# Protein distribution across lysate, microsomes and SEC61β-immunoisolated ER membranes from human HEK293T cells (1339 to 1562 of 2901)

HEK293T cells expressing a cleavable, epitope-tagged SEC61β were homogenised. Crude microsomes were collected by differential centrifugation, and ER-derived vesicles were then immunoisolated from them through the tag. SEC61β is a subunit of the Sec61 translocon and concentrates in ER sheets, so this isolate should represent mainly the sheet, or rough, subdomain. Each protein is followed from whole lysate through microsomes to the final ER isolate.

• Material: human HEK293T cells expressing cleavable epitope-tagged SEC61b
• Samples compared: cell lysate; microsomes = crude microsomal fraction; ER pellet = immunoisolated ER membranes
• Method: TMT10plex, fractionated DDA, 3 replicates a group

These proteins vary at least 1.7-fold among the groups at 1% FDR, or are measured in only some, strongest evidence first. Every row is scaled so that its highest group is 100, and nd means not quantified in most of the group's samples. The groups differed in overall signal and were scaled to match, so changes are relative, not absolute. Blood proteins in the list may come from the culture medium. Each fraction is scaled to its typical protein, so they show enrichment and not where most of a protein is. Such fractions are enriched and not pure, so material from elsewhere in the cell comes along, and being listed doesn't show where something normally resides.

• PPP1R10 – Serine/threonine-protein phosphatase 1 regulatory subunit 10 [Q96QC0] — cell lysate = 100, microsomes = 78, ER pellet = 36
• ADO – 2-aminoethanethiol dioxygenase [Q96SZ5] — cell lysate = 100, microsomes = 65, ER pellet = 20
• ELAVL2 – ELAV-like protein 2 [Q12926] — cell lysate = 35, microsomes = 100, ER pellet = 25
• PRDX6 – Peroxiredoxin-6 [P30041] — cell lysate = 100, microsomes = 71, ER pellet = 35
• TRA2A – Transformer-2 protein homolog alpha [Q13595] — cell lysate = 32, microsomes = 100, ER pellet = 31
• ELOB – Elongin-B [Q15370] — cell lysate = 100, microsomes = 68, ER pellet = 32
• TRMT10C – tRNA methyltransferase 10 homolog C [Q7L0Y3] — cell lysate = 100, microsomes = 36, ER pellet = 75
• SRSF10 – Serine/arginine-rich splicing factor 10 [O75494] — cell lysate = 32, microsomes = 100, ER pellet = 31
• ME2 – NAD-dependent malic enzyme, mitochondrial [P23368] — cell lysate = 100, microsomes = 35, ER pellet = 57
• SLC41A1 – Solute carrier family 41 member 1 [Q8IVJ1] — cell lysate = 32, microsomes = 100, ER pellet = 98
• SMOC1 – SPARC-related modular calcium-binding protein 1 [Q9H4F8] — cell lysate = 26, microsomes = 43, ER pellet = 100
• CEP55 – Centrosomal protein of 55 kDa [Q53EZ4] — cell lysate = 36, microsomes = 43, ER pellet = 100
• KIF5C – Kinesin heavy chain isoform 5C [O60282] — cell lysate = 100, microsomes = 82, ER pellet = 37
• MXRA7 – Matrix-remodeling-associated protein 7 [P84157] — cell lysate = 26, microsomes = 51, ER pellet = 100
• PLXNA1 – Plexin-A1 [Q9UIW2] — cell lysate = 32, microsomes = 47, ER pellet = 100
• MCM3 – DNA replication licensing factor MCM3 [P25205] — cell lysate = 100, microsomes = 50, ER pellet = 36
• KYAT3 – Kynurenine--oxoglutarate transaminase 3 [Q6YP21] — cell lysate = 100, microsomes = 52, ER pellet = 34
• USP10 – Ubiquitin carboxyl-terminal hydrolase 10 [Q14694] — cell lysate = 100, microsomes = 70, ER pellet = 36
• MTHFD1L – Monofunctional C1-tetrahydrofolate synthase, mitochondrial [Q6UB35] — cell lysate = 100, microsomes = 33, ER pellet = 49
• MAN2B1 – Lysosomal alpha-mannosidase [O00754] — cell lysate = 24, microsomes = 48, ER pellet = 100
• GOLGA3 – Golgin subfamily A member 3 [Q08378] — cell lysate = 39, microsomes = 36, ER pellet = 100
• SORT1 – Sortilin [Q99523] — cell lysate = 38, microsomes = 100, ER pellet = 68
• TOMM5 – Mitochondrial import receptor subunit TOM5 homolog [Q8N4H5] — cell lysate = 91, microsomes = 36, ER pellet = 100
• ALDH1A3 – Retinaldehyde dehydrogenase 3 [P47895] — cell lysate = 100, microsomes = 35, ER pellet = 37
• ZNF281 – Zinc finger protein 281 [Q9Y2X9] — cell lysate = 30, microsomes = 58, ER pellet = 100
• KIF4A – Chromosome-associated kinesin KIF4A [O95239] — cell lysate = 100, microsomes = 47, ER pellet = 37
• ZC3H8 – Zinc finger CCCH domain-containing protein 8 [Q8N5P1] — cell lysate = 33, microsomes = 100, ER pellet = 50
• STAT5B – Signal transducer and activator of transcription 5B [P51692] — cell lysate = 100, microsomes = 49, ER pellet = 34
• ZBTB41 – Zinc finger and BTB domain-containing protein 41 [Q5SVQ8] — cell lysate = 28, microsomes = 100, ER pellet = 48
• CFAP410 – Cilia- and flagella-associated protein 410 [O43822] — cell lysate = 40, microsomes = 100, ER pellet = 23
• PCNA – Proliferating cell nuclear antigen [P12004] — cell lysate = 100, microsomes = 57, ER pellet = 32
• PEA15 – Astrocytic phosphoprotein PEA-15 [Q15121] — cell lysate = 100, microsomes = 52, ER pellet = 29
• DLST – Dihydrolipoyllysine-residue succinyltransferase component of 2-oxoglutarate dehydrogenase complex, mitochondrial [P36957] — cell lysate = 100, microsomes = 30, ER pellet = 28
• RAB29 – Ras-related protein Rab-7L1 [O14966] — cell lysate = 30, microsomes = 36, ER pellet = 100
• DDX20 – Probable ATP-dependent RNA helicase DDX20 [Q9UHI6] — cell lysate = 38, microsomes = 100, ER pellet = 74
• PTPN23 – Tyrosine-protein phosphatase non-receptor type 23 [Q9H3S7] — cell lysate = 49, microsomes = 35, ER pellet = 100
• SCP2 – Sterol carrier protein 2 [P22307] — cell lysate = 24, microsomes = 70, ER pellet = 100
• PLBD2 – Putative phospholipase B-like 2 [Q8NHP8] — cell lysate = 29, microsomes = 47, ER pellet = 100
• PBK – Lymphokine-activated killer T-cell-originated protein kinase [Q96KB5] — cell lysate = 60, microsomes = 36, ER pellet = 100
• LSM8 – U6 snRNA-associated Sm-like protein LSm8 [O95777] — cell lysate = 100, microsomes = 98, ER pellet = 36
• NIPSNAP2 – Protein NipSnap homolog 2 [O75323] — cell lysate = 100, microsomes = 26, ER pellet = 41
• ACADVL – Very long-chain specific acyl-CoA dehydrogenase, mitochondrial [P49748] — cell lysate = 100, microsomes = 31, ER pellet = 46
• ZFC3H1 – Zinc finger C3H1 domain-containing protein [O60293] — cell lysate = 29, microsomes = 45, ER pellet = 100
• SUGP2 – SURP and G-patch domain-containing protein 2 [Q8IX01] — cell lysate = 27, microsomes = 100, ER pellet = 26
• ECI2 – Enoyl-CoA delta isomerase 2 [O75521] — cell lysate = 36, microsomes = 49, ER pellet = 100
• CLK2 – Dual specificity protein kinase CLK2 [P49760] — cell lysate = 32, microsomes = 100, ER pellet = 96
• TYRO3 – Tyrosine-protein kinase receptor TYRO3 [Q06418] — cell lysate = 36, microsomes = 68, ER pellet = 100
• RAB33B – Ras-related protein Rab-33B [Q9H082] — cell lysate = 30, microsomes = 50, ER pellet = 100
• TOLLIP – Toll-interacting protein [Q9H0E2] — cell lysate = 33, microsomes = 54, ER pellet = 100
• HNRNPK – Heterogeneous nuclear ribonucleoprotein K [P61978] — cell lysate = 100, microsomes = 63, ER pellet = 32
• GLS – Glutaminase kidney isoform, mitochondrial [O94925] — cell lysate = 100, microsomes = 31, ER pellet = 40
• STXBP2 – Syntaxin-binding protein 2 [Q15833] — cell lysate = 68, microsomes = 100, ER pellet = 35
• TRAP1 – Heat shock protein 75 kDa, mitochondrial [Q12931] — cell lysate = 100, microsomes = 35, ER pellet = 56
• ERGIC2 – Endoplasmic reticulum-Golgi intermediate compartment protein 2 [Q96RQ1] — cell lysate = 29, microsomes = 53, ER pellet = 100
• ALDH5A1 – Succinate-semialdehyde dehydrogenase, mitochondrial [P51649] — cell lysate = 100, microsomes = 31, ER pellet = 33
• SLC9A1 – Sodium/hydrogen exchanger 1 [P19634] — cell lysate = 24, microsomes = 40, ER pellet = 100
• FAM234A – Protein FAM234A [Q9H0X4] — cell lysate = 22, microsomes = 32, ER pellet = 100
• GAPDH – Glyceraldehyde-3-phosphate dehydrogenase [P04406] — cell lysate = 100, microsomes = 75, ER pellet = 31
• FARSA – Phenylalanine--tRNA ligase alpha subunit [Q9Y285] — cell lysate = 100, microsomes = 51, ER pellet = 36
• ADNP – Activity-dependent neuroprotector homeobox protein [Q9H2P0] — cell lysate = 100, microsomes = 55, ER pellet = 35
• NT5DC1 – 5'-nucleotidase domain-containing protein 1 [Q5TFE4] — cell lysate = 100, microsomes = 56, ER pellet = 33
• MPP1 – 55 kDa erythrocyte membrane protein [Q00013] — cell lysate = 35, microsomes = 37, ER pellet = 100
• LONP2 – Lon protease homolog 2, peroxisomal [Q86WA8] — cell lysate = 28, microsomes = 61, ER pellet = 100
• DIMT1 – Dimethyladenosine transferase [Q9UNQ2] — cell lysate = 32, microsomes = 100, ER pellet = 46
• PEX14 – Peroxisomal membrane protein PEX14 [O75381] — cell lysate = 30, microsomes = 73, ER pellet = 100
• CCDC77 – Coiled-coil domain-containing protein 77 [Q9BR77] — cell lysate = 35, microsomes = 100, ER pellet = 56
• BRCA1 – Breast cancer type 1 susceptibility protein [P38398] — cell lysate = 37, microsomes = 38, ER pellet = 100
• MIB1 – E3 ubiquitin-protein ligase MIB1 [Q86YT6] — cell lysate = 36, microsomes = 100, ER pellet = 41
• MDC1 – Mediator of DNA damage checkpoint protein 1 [Q14676] — cell lysate = 100, microsomes = 48, ER pellet = 33
• THG1L – Probable tRNA(His) guanylyltransferase [Q9NWX6] — cell lysate = 50, microsomes = 37, ER pellet = 100
• LYPLA1 – Acyl-protein thioesterase 1 [O75608] — cell lysate = 100, microsomes = 48, ER pellet = 38
• GOLIM4 – Golgi integral membrane protein 4 [O00461] — cell lysate = 31, microsomes = 82, ER pellet = 100
• ELAVL1 – ELAV-like protein 1 [Q15717] — cell lysate = 45, microsomes = 100, ER pellet = 27
• WARS1 – Tryptophan--tRNA ligase, cytoplasmic [P23381] — cell lysate = 100, microsomes = 64, ER pellet = 36
• RPS28 – Small ribosomal subunit protein eS28 [P62857] — cell lysate = 96, microsomes = 100, ER pellet = 27
• CNNM4 – Metal transporter CNNM4 [Q6P4Q7] — cell lysate = 31, microsomes = 44, ER pellet = 100
• METTL16 – RNA N(6)-adenosine-methyltransferase METTL16 [Q86W50] — cell lysate = 30, microsomes = 42, ER pellet = 100
• METTL13 – eEF1A lysine and N-terminal methyltransferase [Q8N6R0] — cell lysate = 100, microsomes = 61, ER pellet = 37
• PDE12 – 2',5'-phosphodiesterase 12 [Q6L8Q7] — cell lysate = 100, microsomes = 48, ER pellet = 33
• TMEM192 – Transmembrane protein 192 [Q8IY95] — cell lysate = 56, microsomes = 100, ER pellet = 33
• GCAT – 2-amino-3-ketobutyrate coenzyme A ligase, mitochondrial [O75600] — cell lysate = 53, microsomes = 36, ER pellet = 100
• IDH3B – Isocitrate dehydrogenase [NAD] subunit beta, mitochondrial [O43837] — cell lysate = 100, microsomes = 27, ER pellet = 34
• HEXA – Beta-hexosaminidase subunit alpha [P06865] — cell lysate = 27, microsomes = 44, ER pellet = 100
• PITRM1 – Presequence protease, mitochondrial [Q5JRX3] — cell lysate = 100, microsomes = 33, ER pellet = 44
• CNOT11 – CCR4-NOT transcription complex subunit 11 [Q9UKZ1] — cell lysate = 100, microsomes = 88, ER pellet = 35
• RAB34 – Ras-related protein Rab-34 [Q9BZG1] — cell lysate = 30, microsomes = 51, ER pellet = 100
• PABPC4 – Polyadenylate-binding protein 4 [Q13310] — cell lysate = 34, microsomes = 100, ER pellet = 44
• KTN1 – Kinectin [Q86UP2] — cell lysate = 25, microsomes = 52, ER pellet = 100
• SNCA – Alpha-synuclein [P37840] — cell lysate = 100, microsomes = 78, ER pellet = 34
• STAU1 – Double-stranded RNA-binding protein Staufen homolog 1 [O95793] — cell lysate = 27, microsomes = 100, ER pellet = 60
• PYCR2 – Pyrroline-5-carboxylate reductase 2 [Q96C36] — cell lysate = 100, microsomes = 29, ER pellet = 29
• RAB43 – Ras-related protein Rab-43 [Q86YS6] — cell lysate = 28, microsomes = 48, ER pellet = 100
• ACP6 – Lysophosphatidic acid phosphatase type 6 [Q9NPH0] — cell lysate = 80, microsomes = 35, ER pellet = 100
• PPP6R3 – Serine/threonine-protein phosphatase 6 regulatory subunit 3 [Q5H9R7] — cell lysate = 100, microsomes = 82, ER pellet = 38
• MEGF10 – Multiple epidermal growth factor-like domains protein 10 [Q96KG7] — cell lysate = 29, microsomes = 55, ER pellet = 100
• HNRNPA3 – Heterogeneous nuclear ribonucleoprotein A3 [P51991] — cell lysate = 59, microsomes = 100, ER pellet = 32
• TRIM28 – Transcription intermediary factor 1-beta [Q13263] — cell lysate = 100, microsomes = 94, ER pellet = 33
• IMPACT – Protein IMPACT [Q9P2X3] — cell lysate = 100, microsomes = 63, ER pellet = 34
• UBE2E3 – Ubiquitin-conjugating enzyme E2 E3 [Q969T4] — cell lysate = 42, microsomes = 37, ER pellet = 100
• NPC1 – NPC intracellular cholesterol transporter 1 [O15118] — cell lysate = 42, microsomes = 37, ER pellet = 100
• ZNF326 – DBIRD complex subunit ZNF326 [Q5BKZ1] — cell lysate = 38, microsomes = 100, ER pellet = 31
• PDCL – Phosducin-like protein [Q13371] — cell lysate = 100, microsomes = 70, ER pellet = 38
• BTN2A1 – Butyrophilin subfamily 2 member A1 [Q7KYR7] — cell lysate = 29, microsomes = 41, ER pellet = 100
• SLC12A7 – Solute carrier family 12 member 7 [Q9Y666] — cell lysate = 39, microsomes = 68, ER pellet = 100
• HNRNPU – Heterogeneous nuclear ribonucleoprotein U [Q00839] — cell lysate = 60, microsomes = 100, ER pellet = 28
• NHERF2 – Na(+)/H(+) exchange regulatory cofactor NHE-RF2 [Q15599] — cell lysate = 39, microsomes = 43, ER pellet = 100
• FER – Tyrosine-protein kinase Fer [P16591] — cell lysate = 100, microsomes = 55, ER pellet = 28
• RAB4B – Ras-related protein Rab-4B [P61018] — cell lysate = 28, microsomes = 50, ER pellet = 100
• PSEN1 – Presenilin-1 [P49768] — cell lysate = 32, microsomes = 42, ER pellet = 100
• ATAD3A – ATPase family AAA domain-containing protein 3A [Q9NVI7] — cell lysate = 100, microsomes = 30, ER pellet = 48
• EIF4A2 – Eukaryotic initiation factor 4A-II [Q14240] — cell lysate = 100, microsomes = 77, ER pellet = 30
• AK3 – GTP:AMP phosphotransferase AK3, mitochondrial [Q9UIJ7] — cell lysate = 100, microsomes = 36, ER pellet = 55
• HADH – Hydroxyacyl-coenzyme A dehydrogenase, mitochondrial [Q16836] — cell lysate = 100, microsomes = 35, ER pellet = 64
• TRAPPC8 – Trafficking protein particle complex subunit 8 [Q9Y2L5] — cell lysate = 37, microsomes = 42, ER pellet = 100
• PBDC1 – Protein PBDC1 [Q9BVG4] — cell lysate = 100, microsomes = 53, ER pellet = 37
• LSM7 – U6 snRNA-associated Sm-like protein LSm7 [Q9UK45] — cell lysate = 100, microsomes = 74, ER pellet = 28
• RPS5 – Small ribosomal subunit protein uS7 [P46782] — cell lysate = 56, microsomes = 100, ER pellet = 30
• NACA – Nascent polypeptide-associated complex subunit alpha, muscle-specific form [E9PAV3] — cell lysate = 100, microsomes = 50, ER pellet = 38
• TFRC – Transferrin receptor protein 1 [P02786] — cell lysate = 34, microsomes = 100, ER pellet = 64
• CCAR1 – Cell division cycle and apoptosis regulator protein 1 [Q8IX12] — cell lysate = 100, microsomes = 54, ER pellet = 38
• SEPTIN5 – Septin-5 [Q99719] — cell lysate = 55, microsomes = 31, ER pellet = 100
• PDCD7 – Programmed cell death protein 7 [Q8N8D1] — cell lysate = 51, microsomes = 100, ER pellet = 31
• CHDH – Choline dehydrogenase, mitochondrial [Q8NE62] — cell lysate = 38, microsomes = 100, ER pellet = 34
• RIOX2 – Ribosomal oxygenase 2 [Q8IUF8] — cell lysate = 47, microsomes = 100, ER pellet = 36
• EIF4A3 – Eukaryotic initiation factor 4A-III [P38919] — cell lysate = 46, microsomes = 100, ER pellet = 37
• SLC6A8 – Sodium- and chloride-dependent creatine transporter 1 [P48029] — cell lysate = 39, microsomes = 42, ER pellet = 100
• ATF1 – Cyclic AMP-dependent transcription factor ATF-1 [P18846] — cell lysate = 100, microsomes = 40, ER pellet = 23
• METTL15 – 12S rRNA N(4)-cytidine methyltransferase METTL15 [A6NJ78] — cell lysate = 100, microsomes = 30, ER pellet = 79
• CSNK1E – Casein kinase I isoform epsilon [P49674] — cell lysate = 100, microsomes = 90, ER pellet = 37
• SLITRK5 – SLIT and NTRK-like protein 5 [O94991] — cell lysate = 30, microsomes = 56, ER pellet = 100
• CNN2 – Calponin-2 [Q99439] — cell lysate = 100, microsomes = 49, ER pellet = 33
• ARFGEF1 – Brefeldin A-inhibited guanine nucleotide-exchange protein 1 [Q9Y6D6] — cell lysate = 36, microsomes = 37, ER pellet = 100
• PAWR – PRKC apoptosis WT1 regulator protein [Q96IZ0] — cell lysate = 100, microsomes = 90, ER pellet = 40
• HADHA – Trifunctional enzyme subunit alpha, mitochondrial [P40939] — cell lysate = 100, microsomes = 33, ER pellet = 43
• HDLBP – Vigilin [Q00341] — cell lysate = 100, microsomes = 45, ER pellet = 35
• NDRG3 – Protein NDRG3 [Q9UGV2] — cell lysate = 37, microsomes = 31, ER pellet = 100
• PAPSS2 – Bifunctional 3'-phosphoadenosine 5'-phosphosulfate synthase 2 [O95340] — cell lysate = 44, microsomes = 36, ER pellet = 100
• METTL18 – Histidine protein methyltransferase 1 homolog [O95568] — cell lysate = 35, microsomes = 100, ER pellet = 83
• RBM12 – RNA-binding protein 12 [Q9NTZ6] — cell lysate = 100, microsomes = 43, ER pellet = 40
• YWHAB – 14-3-3 protein beta/alpha [P31946] — cell lysate = 100, microsomes = 82, ER pellet = 36
• CDC42EP4 – Cdc42 effector protein 4 [Q9H3Q1] — cell lysate = 38, microsomes = 49, ER pellet = 100
• LRRFIP1 – Leucine-rich repeat flightless-interacting protein 1 [Q32MZ4] — cell lysate = 100, microsomes = 66, ER pellet = 38
• BMPR2 – Bone morphogenetic protein receptor type-2 [Q13873] — cell lysate = 37, microsomes = 100, ER pellet = 70
• PDHB – Pyruvate dehydrogenase E1 component subunit beta, mitochondrial [P11177] — cell lysate = 100, microsomes = 37, ER pellet = 67
• NPLOC4 – Nuclear protein localization protein 4 homolog [Q8TAT6] — cell lysate = 100, microsomes = 58, ER pellet = 39
• NOP16 – Nucleolar protein 16 [Q9Y3C1] — cell lysate = 25, microsomes = 100, ER pellet = 44
• CTH – Cystathionine gamma-lyase [P32929] — cell lysate = 31, microsomes = 36, ER pellet = 100
• UQCRB – Cytochrome b-c1 complex subunit 7 [P14927] — cell lysate = 100, microsomes = 38, ER pellet = 59
• ZNF277 – Zinc finger protein 277 [Q9NRM2] — cell lysate = 75, microsomes = 100, ER pellet = 34
• PIP4K2B – Phosphatidylinositol 5-phosphate 4-kinase type-2 beta [P78356] — cell lysate = 100, microsomes = 57, ER pellet = 31
• YEATS2 – YEATS domain-containing protein 2 [Q9ULM3] — cell lysate = 54, microsomes = 100, ER pellet = 36
• RAB24 – Ras-related protein Rab-24 [Q969Q5] — cell lysate = 37, microsomes = 35, ER pellet = 100
• FARSB – Phenylalanine--tRNA ligase beta subunit [Q9NSD9] — cell lysate = 100, microsomes = 63, ER pellet = 36
• RAB30 – Ras-related protein Rab-30 [Q15771] — cell lysate = 27, microsomes = 57, ER pellet = 100
• SHMT1 – Serine hydroxymethyltransferase, cytosolic [P34896] — cell lysate = 100, microsomes = 63, ER pellet = 37
• EIF6 – Eukaryotic translation initiation factor 6 [P56537] — cell lysate = 33, microsomes = 73, ER pellet = 100
• FAF1 – FAS-associated factor 1 [Q9UNN5] — cell lysate = 100, microsomes = 52, ER pellet = 27
• OGDH – 2-oxoglutarate dehydrogenase complex component E1 [Q02218] — cell lysate = 100, microsomes = 39, ER pellet = 37
• SOD2 – Superoxide dismutase [Mn], mitochondrial [P04179] — cell lysate = 100, microsomes = 35, ER pellet = 91
• SLC25A3 – Solute carrier family 25 member 3 [Q00325] — cell lysate = 100, microsomes = 30, ER pellet = 45
• NT5DC2 – 5'-nucleotidase domain-containing protein 2 [Q9H857] — cell lysate = 100, microsomes = 39, ER pellet = 41
• C1QBP – Complement component 1 Q subcomponent-binding protein, mitochondrial [Q07021] — cell lysate = 100, microsomes = 35, ER pellet = 83
• MAN2A1 – Alpha-mannosidase 2 [Q16706] — cell lysate = 34, microsomes = 51, ER pellet = 100
• BCKDHA – 2-oxoisovalerate dehydrogenase subunit alpha, mitochondrial [P12694] — cell lysate = 100, microsomes = 37, ER pellet = 64
• MRPL41 – Large ribosomal subunit protein mL41 [Q8IXM3] — cell lysate = 100, microsomes = 51, ER pellet = 31
• SDHA – Succinate dehydrogenase [ubiquinone] flavoprotein subunit, mitochondrial [P31040] — cell lysate = 100, microsomes = 36, ER pellet = 56
• PLXNB2 – Plexin-B2 [O15031] — cell lysate = 34, microsomes = 49, ER pellet = 100
• ATAD3C – ATPase family AAA domain-containing protein 3C [Q5T2N8] — cell lysate = 100, microsomes = 35, ER pellet = 50
• SMARCD1 – SWI/SNF-related matrix-associated actin-dependent regulator of chromatin subfamily D member 1 [Q96GM5] — cell lysate = 93, microsomes = 100, ER pellet = 41
• ENO1 – Alpha-enolase [P06733] — cell lysate = 100, microsomes = 69, ER pellet = 29
• SUCLA2 – Succinate--CoA ligase [ADP-forming] subunit beta, mitochondrial [Q9P2R7] — cell lysate = 100, microsomes = 35, ER pellet = 29
• ALDH7A1 – Alpha-aminoadipic semialdehyde dehydrogenase [P49419] — cell lysate = 100, microsomes = 55, ER pellet = 39
• KIF7 – Kinesin-like protein KIF7 [Q2M1P5] — cell lysate = 39, microsomes = 100, ER pellet = 59
• SPG21 – Maspardin [Q9NZD8] — cell lysate = 41, microsomes = 100, ER pellet = 47
• BROX – BRO1 domain-containing protein BROX [Q5VW32] — cell lysate = 100, microsomes = 65, ER pellet = 30
• NNT – NAD(P) transhydrogenase, mitochondrial [Q13423] — cell lysate = 100, microsomes = 36, ER pellet = 48
• REXO1 – RNA exonuclease 1 homolog [Q8N1G1] — cell lysate = 34, microsomes = 34, ER pellet = 100
• WDR83 – WD repeat domain-containing protein 83 [Q9BRX9] — cell lysate = 32, microsomes = 76, ER pellet = 100
• PPAN – Suppressor of SWI4 1 homolog [Q9NQ55] — cell lysate = 36, microsomes = 100, ER pellet = 34
• SLC25A20 – Mitochondrial carnitine/acylcarnitine carrier protein [O43772] — cell lysate = 100, microsomes = 35, ER pellet = 35
• CS – Citrate synthase, mitochondrial [O75390] — cell lysate = 100, microsomes = 37, ER pellet = 48
• MLLT1 – Protein ENL [Q03111] — cell lysate = 32, microsomes = 30, ER pellet = 100
• POP7 – Ribonuclease P protein subunit p20 [O75817] — cell lysate = 66, microsomes = 100, ER pellet = 28
• SMYD3 – Histone-lysine N-methyltransferase SMYD3 [Q9H7B4] — cell lysate = 100, microsomes = 71, ER pellet = 35
• BUB1B – Mitotic checkpoint serine/threonine-protein kinase BUB1 beta [O60566] — cell lysate = 100, microsomes = 65, ER pellet = 39
• NELFCD – Negative elongation factor C/D [Q8IXH7] — cell lysate = 100, microsomes = 69, ER pellet = 40
• SRI – Sorcin [P30626] — cell lysate = 100, microsomes = 89, ER pellet = 37
• ATAD3B – ATPase family AAA domain-containing protein 3B [Q5T9A4] — cell lysate = 100, microsomes = 29, ER pellet = 49
• STAU2 – Double-stranded RNA-binding protein Staufen homolog 2 [Q9NUL3] — cell lysate = 38, microsomes = 100, ER pellet = 33
• TBRG4 – FAST kinase domain-containing protein 4 [Q969Z0] — cell lysate = 100, microsomes = 38, ER pellet = 65
• TBCD – Tubulin-specific chaperone D [Q9BTW9] — cell lysate = 34, microsomes = 40, ER pellet = 100
• NRP2 – Neuropilin-2 [O60462] — cell lysate = 37, microsomes = 77, ER pellet = 100
• LYAR – Cell growth-regulating nucleolar protein [Q9NX58] — cell lysate = 36, microsomes = 100, ER pellet = 43
• ABCB7 – Iron-sulfur clusters transporter ABCB7, mitochondrial [O75027] — cell lysate = 100, microsomes = 35, ER pellet = 61
• TPT1 – Translationally-controlled tumor protein [P13693] — cell lysate = 100, microsomes = 68, ER pellet = 35
• KIAA1549 – UPF0606 protein KIAA1549 [Q9HCM3] — cell lysate = 42, microsomes = 76, ER pellet = 100
• ARFGEF2 – Brefeldin A-inhibited guanine nucleotide-exchange protein 2 [Q9Y6D5] — cell lysate = 100, microsomes = 68, ER pellet = 39
• PRKCD – Protein kinase C delta type [Q05655] — cell lysate = 41, microsomes = 100, ER pellet = 46
• GNG12 – Guanine nucleotide-binding protein G(I)/G(S)/G(O) subunit gamma-12 [Q9UBI6] — cell lysate = 63, microsomes = 100, ER pellet = 33
• PPP3CC – Serine/threonine-protein phosphatase 2B catalytic subunit gamma isoform [P48454] — cell lysate = 100, microsomes = 68, ER pellet = 29
• TUFM – Elongation factor Tu, mitochondrial [P49411] — cell lysate = 100, microsomes = 36, ER pellet = 52
• STRAP – Serine-threonine kinase receptor-associated protein [Q9Y3F4] — cell lysate = 84, microsomes = 100, ER pellet = 39
• KHDRBS1 – KH domain-containing, RNA-binding, signal transduction-associated protein 1 [Q07666] — cell lysate = 100, microsomes = 60, ER pellet = 38
• RAB12 – Ras-related protein Rab-12 [Q6IQ22] — cell lysate = 31, microsomes = 54, ER pellet = 100
• IMPA2 – Inositol monophosphatase 2 [O14732] — cell lysate = 100, microsomes = 62, ER pellet = 33
• TRPM4 – Transient receptor potential cation channel subfamily M member 4 [Q8TD43] — cell lysate = 35, microsomes = 44, ER pellet = 100
• IAH1 – Isoamyl acetate-hydrolyzing esterase 1 homolog [Q2TAA2] — cell lysate = 100, microsomes = 52, ER pellet = 29
• PAK1IP1 – p21-activated protein kinase-interacting protein 1 [Q9NWT1] — cell lysate = 37, microsomes = 100, ER pellet = 62
• TAF15 – TATA-binding protein-associated factor 2N [Q92804] — cell lysate = 100, microsomes = 75, ER pellet = 38
• EIF4G2 – Eukaryotic translation initiation factor 4 gamma 2 [P78344] — cell lysate = 100, microsomes = 48, ER pellet = 41
• SLC44A1 – Choline transporter-like protein 1 [Q8WWI5] — cell lysate = 100, microsomes = 65, ER pellet = 31
• PIP4K2A – Phosphatidylinositol 5-phosphate 4-kinase type-2 alpha [P48426] — cell lysate = 100, microsomes = 57, ER pellet = 33
• HPCAL1 – Hippocalcin-like protein 1 [P37235] — cell lysate = 45, microsomes = 100, ER pellet = 34
• CANT1 – Soluble calcium-activated nucleotidase 1 [Q8WVQ1] — cell lysate = 36, microsomes = 100, ER pellet = 89
• MBLAC2 – Acyl-coenzyme A thioesterase MBLAC2 [Q68D91] — cell lysate = 30, microsomes = 53, ER pellet = 100
• CASKIN2 – Caskin-2 [Q8WXE0] — cell lysate = 100, microsomes = 75, ER pellet = 25
• NR2F6 – Nuclear receptor subfamily 2 group F member 6 [P10588] — cell lysate = 100, microsomes = 71, ER pellet = 36
• PDPR – Pyruvate dehydrogenase phosphatase regulatory subunit, mitochondrial [Q8NCN5] — cell lysate = 100, microsomes = 31, ER pellet = 68
• DPH5 – Diphthine methyl ester synthase [Q9H2P9] — cell lysate = 100, microsomes = 58, ER pellet = 28
• WDR18 – WD repeat-containing protein 18 [Q9BV38] — cell lysate = 36, microsomes = 100, ER pellet = 46
• GNL3 – Guanine nucleotide-binding protein-like 3 [Q9BVP2] — cell lysate = 35, microsomes = 100, ER pellet = 54
• ZNFX1 – NFX1-type zinc finger-containing protein 1 [Q9P2E3] — cell lysate = 40, microsomes = 50, ER pellet = 100
• NKRF – NF-kappa-B-repressing factor [O15226] — cell lysate = 37, microsomes = 100, ER pellet = 38
• SURF6 – Surfeit locus protein 6 [O75683] — cell lysate = 36, microsomes = 100, ER pellet = 36